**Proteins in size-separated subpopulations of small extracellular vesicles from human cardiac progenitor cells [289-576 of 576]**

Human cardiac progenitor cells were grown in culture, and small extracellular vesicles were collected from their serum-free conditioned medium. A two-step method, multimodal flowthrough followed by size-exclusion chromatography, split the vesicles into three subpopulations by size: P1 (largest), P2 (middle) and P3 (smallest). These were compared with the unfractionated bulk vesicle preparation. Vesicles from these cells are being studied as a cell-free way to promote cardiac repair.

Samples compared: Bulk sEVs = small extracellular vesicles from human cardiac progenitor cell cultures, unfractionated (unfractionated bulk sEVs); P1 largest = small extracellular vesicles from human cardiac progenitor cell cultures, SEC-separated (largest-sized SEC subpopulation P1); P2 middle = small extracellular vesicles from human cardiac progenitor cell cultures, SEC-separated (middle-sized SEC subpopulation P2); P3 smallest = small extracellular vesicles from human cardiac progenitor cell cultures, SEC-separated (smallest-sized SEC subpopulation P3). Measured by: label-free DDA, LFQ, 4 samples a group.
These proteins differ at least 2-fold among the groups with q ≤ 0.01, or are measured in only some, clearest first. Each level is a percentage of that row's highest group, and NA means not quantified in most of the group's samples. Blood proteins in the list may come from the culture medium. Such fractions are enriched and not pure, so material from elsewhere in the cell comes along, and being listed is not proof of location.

symbol,Bulk sEVs,P1 largest,P2 middle,P3 smallest
ARHGDIA,52,100,32,36
HSPH1,29,100,NA,22
TNFRSF10B,35,92,100,NA
WDR1,44,100,29,41
CPNE1,25,100,NA,NA
ENG,30,100,52,29
TNS1,22,100,NA,NA
GNAI1,22,100,NA,NA
EFNB1,41,100,87,28
CLIC4,35,100,28,35
VWF,16,NA,100,44
PLOD2,90,31,80,100
GNA11,28,100,31,28
ANXA6,32,100,31,50
RPL13,100,60,37,18
HTRA3,82,34,79,100
RAB8B,24,100,NA,NA
EZR,34,100,31,34
CD9,26,38,100,29
TOM1L1,26,31,100,NA
CAB39,19,100,NA,19
THY1,42,100,50,24
YWHAQ,49,100,29,43
ATP2C1,20,21,100,NA
NME1,35,100,NA,25
FLNB,52,31,41,100
MVP,75,20,100,40
ITM2B,51,26,72,100
EFEMP1,100,31,42,70
MEAK7,35,100,31,29
CASK,23,100,NA,NA
KIRREL1,36,100,100,33
ADAM10,45,58,100,28
CD63,46,41,100,29
NEDD4,28,32,100,23
LLGL1,23,100,NA,NA
ANXA7,46,100,77,30
ARL8B/ARL8A,25,42,100,43
GLIPR2,42,100,53,25
SLC39A14,38,100,49,30
FBLN1,53,41,26,100
PPA1,52,100,25,40
THBS4,36,NA,31,100
ATP1B1,27,100,NA,NA
SH3BGRL3,33,100,25,51
GNB4,32,100,34,29
SCARB2,30,50,100,40
PROCR,39,32,63,100
YWHAG,40,100,29,55
LDHA,46,100,31,52
PEF1,27,31,100,41
FKBP1A,32,100,34,NA
SLC7A1,35,100,48,30
CCDC80,100,27,38,42
RAP2B,42,98,100,37
PVR,29,100,NA,NA
ANXA11,45,84,100,35
GNAI3,27,100,41,26
ATP6AP2,76,31,73,100
RAP1B/RAP1BL,38,100,69,46
RAB8A,40,100,45,47
SLC4A7,33,100,41,39
DYNC1H1,60,38,64,100
PLS3,53,100,23,55
SERPINF1,100,43,NA,NA
FAT1,45,42,63,100
EVA1B,31,56,100,28
HYOU1,71,27,71,100
TGFB1I1,41,100,NA,39
RAP2C,37,91,100,43
COPG1,49,28,74,100
DBI,28,100,NA,NA
CFH,100,36,25,85
NPM1,80,27,57,100
TTYH3,31,32,100,34
LTBP3,100,26,NA,36
PRDX1,72,100,42,43
UBE2V1,41,100,NA,32
RHEB,32,100,NA,NA
CLSTN1,81,42,33,100
FAT4,38,58,55,100
MDH1,30,100,NA,82
COL4A2,100,32,53,94
EFEMP2,100,31,45,86
RPLP0/RPLP0P6,79,36,69,100
TGFB2,100,39,52,76
RAB2A/RAB2B,53,100,56,34
ANXA3,36,100,55,46
TSPAN14,37,49,100,38
GMPS,65,27,77,100
EVA1A,38,76,100,NA
RAB35,34,100,33,32
CAPN5,36,92,100,NA
GANAB,88,41,89,100
CDH2,42,100,NA,29
LTBP1,100,32,50,58
SLC44A2,27,100,85,47
EHD2,38,86,100,42
TPBG,37,100,77,35
RAB18,34,100,NA,NA
GGT5,49,96,100,42
MYH9,100,43,88,74
F3,36,100,72,60
GLO1,30,100,40,NA
PXDN,100,37,58,75
P4HB,98,44,92,100
MMP2,77,33,37,100
SCFD1,68,30,60,100
PODN,100,36,55,89
RAB31,40,100,56,42
NOTCH2,44,100,65,39
GPC6,34,49,61,100
SPTBN1,100,30,93,76
RAB27A,36,100,NA,NA
GNG10,34,100,NA,NA
QSOX2,60,31,60,100
GOLGA7,39,100,53,34
SERPINE1,97,38,69,100
ANXA4,31,100,29,47
ALCAM,33,100,43,38
PSMA4,24,28,NA,100
NPTN,39,100,NA,NA
SH3GL1,41,62,100,NA
XRCC5,80,31,NA,100
ITGB5,36,100,73,43
CHST14,100,31,57,70
COPB1,83,39,81,100
MYO1B,26,100,NA,NA
PSMA6,23,50,NA,100
SLC1A4,33,100,NA,NA
RAB10,35,100,68,48
EHD1,42,100,70,41
SRPX,100,36,51,51
RAB34,41,100,56,29
MAP1B,96,37,67,100
LIX1L,34,100,NA,NA
CDH13,41,100,48,55
WBP2,35,46,100,NA
RAB1A,52,100,53,44
ABI1,39,100,NA,NA
PLTP,89,39,68,100
MFGE8,48,90,100,40
VPS4B,43,100,99,NA
NRP1,41,100,60,45
RPS7,62,38,73,100
GSTP1,55,100,44,60
SLC2A1,32,100,36,NA
HSPA9,98,37,48,100
RELN,28,NA,41,100
ARCN1,60,34,54,100
ADD1,33,100,NA,NA
ADD3,29,100,NA,NA
LUM,51,29,28,100
PRMT1,65,32,75,100
IST1,45,100,78,40
ARHGAP1,55,34,58,100
ARPC5,58,100,NA,35
RPS3,87,42,81,100
EDIL3,44,95,100,27
VCL,82,100,48,65
CHMP4B,32,92,100,NA
TOM1,41,92,100,33
CTSD,89,37,68,100
ITGA5,46,100,98,46
PSMC3,59,40,73,100
MRGPRF,44,64,100,38
PAM,100,30,31,41
NUMA1,30,NA,100,NA
CAPZA1,61,100,42,39
CHMP5,54,100,69,35
PLAUR,39,73,100,38
AXL,42,69,84,100
HTRA1,91,46,93,100
CD44,44,100,41,53
RAB1B,51,100,58,47
RPL18A,100,40,95,69
RAB5C,45,100,67,42
RPS24,72,35,100,69
RPS8,100,36,77,56
CLTC,96,43,68,100
RAB21,46,100,85,57
MOXD1,41,100,NA,NA
MT2A/MT1M/MT1X/…,31,100,NA,NA
NPC1,NA,37,100,NA
MAN1A1,80,35,NA,100
RNH1,50,100,42,56
CDC42,40,100,61,59
CSRP1,41,100,NA,NA
VAT1,69,100,46,54
MMP1,70,39,76,100
RPL5,100,42,33,48
GPRC5B,41,100,65,NA
PACSIN3,32,100,50,NA
COPZ1,59,33,60,100
CYFIP1,42,100,49,47
TGFBI,100,42,87,76
ITCH,39,100,82,NA
LASP1,39,100,NA,NA
ATP6V0D1,41,61,100,NA
PSMA2,NA,23,NA,100
MARCKSL1,34,100,NA,NA
CD276,38,100,NA,NA
TTN,43,NA,100,95
ABCA1,38,100,83,NA
TSPAN6,54,36,100,44
MGAT4B,82,44,81,100
EIF3M,65,40,69,100
PSMD2,100,55,42,36
FSTL1,80,100,39,88
CYRIB,55,100,34,NA
PDCD10,42,100,NA,NA
NCKAP1,46,100,NA,NA
ACTR1A,59,45,55,100
RPSA,75,48,71,100
MITD1,40,82,100,NA
RPL7,100,40,84,76
FARSB,82,45,NA,100
FARSA,41,100,NA,NA
RPL23,66,44,75,100
ILF3,100,44,NA,41
PLSCR1,NA,46,100,NA
OAF,69,37,52,100
UGGT1,41,NA,49,100
RPL32,100,37,43,NA
RPS26/RPS26P11,100,42,93,55
IL6ST,42,100,84,NA
VASP,45,100,NA,NA
PHGDH,100,98,45,92
MGAT5,100,39,53,78
RPL3,100,40,93,52
POSTN,100,43,73,70
LAMTOR1,45,61,100,NA
ESD,48,100,NA,61
EIF3C/EIF3CL,77,42,76,100
PSMC4,96,42,100,99
HSPA4,41,70,49,100
COL8A1,100,42,NA,NA
TPST1,100,43,65,76
TRIM28,100,43,NA,66
PDIA6,100,43,90,74
MGAT1,100,42,64,88
RPS2,100,44,68,63
HHIP,100,48,61,99
TFPI,49,100,75,57
B4GALT5,100,42,90,NA
FAM234A,43,100,73,55
THBS3,64,NA,47,100
CHMP2A,45,100,100,44
PSMD13,82,49,89,100
ADAM17,48,99,46,100
PSAT1,44,100,50,89
EIF3L,99,48,89,100
CTSB,100,46,75,76
DNAJA2,46,46,100,NA
KPNA4,66,44,77,100
CLEC11A,100,45,51,57
TUBA4A,50,56,100,78
LOX,100,46,NA,NA
PARK7,58,100,45,60
PSMD7,75,45,100,70
XPO1,80,48,80,100
RPS6,100,49,66,56
VIM,100,48,80,95
SCAMP3,50,56,100,NA
GPRC5A,48,100,87,NA
EEA1,54,NA,100,50
GIPC2,57,100,NA,NA
C1S,57,NA,NA,100
NPEPPS,NA,100,NA,62
SVEP1,68,NA,73,100
ADAMTS7,64,NA,100,92
FAH,NA,100,NA,61
SOD1,NA,90,NA,100
RASA3,NA,100,NA,NA
PI4KA,NA,100,NA,NA
RAP1A,NA,100,NA,NA
ERBIN,NA,100,NA,NA
LRRC57,NA,100,NA,NA
PLCB3,NA,100,NA,NA
SCRIB,NA,100,NA,NA
CAD,NA,NA,NA,100
EVI2B,NA,100,NA,NA
S100A13,NA,100,NA,NA
KRIT1,NA,100,NA,NA
CALR,NA,NA,NA,100
VAMP5,NA,100,NA,NA
EIF1,NA,100,NA,NA
COTL1,NA,100,NA,NA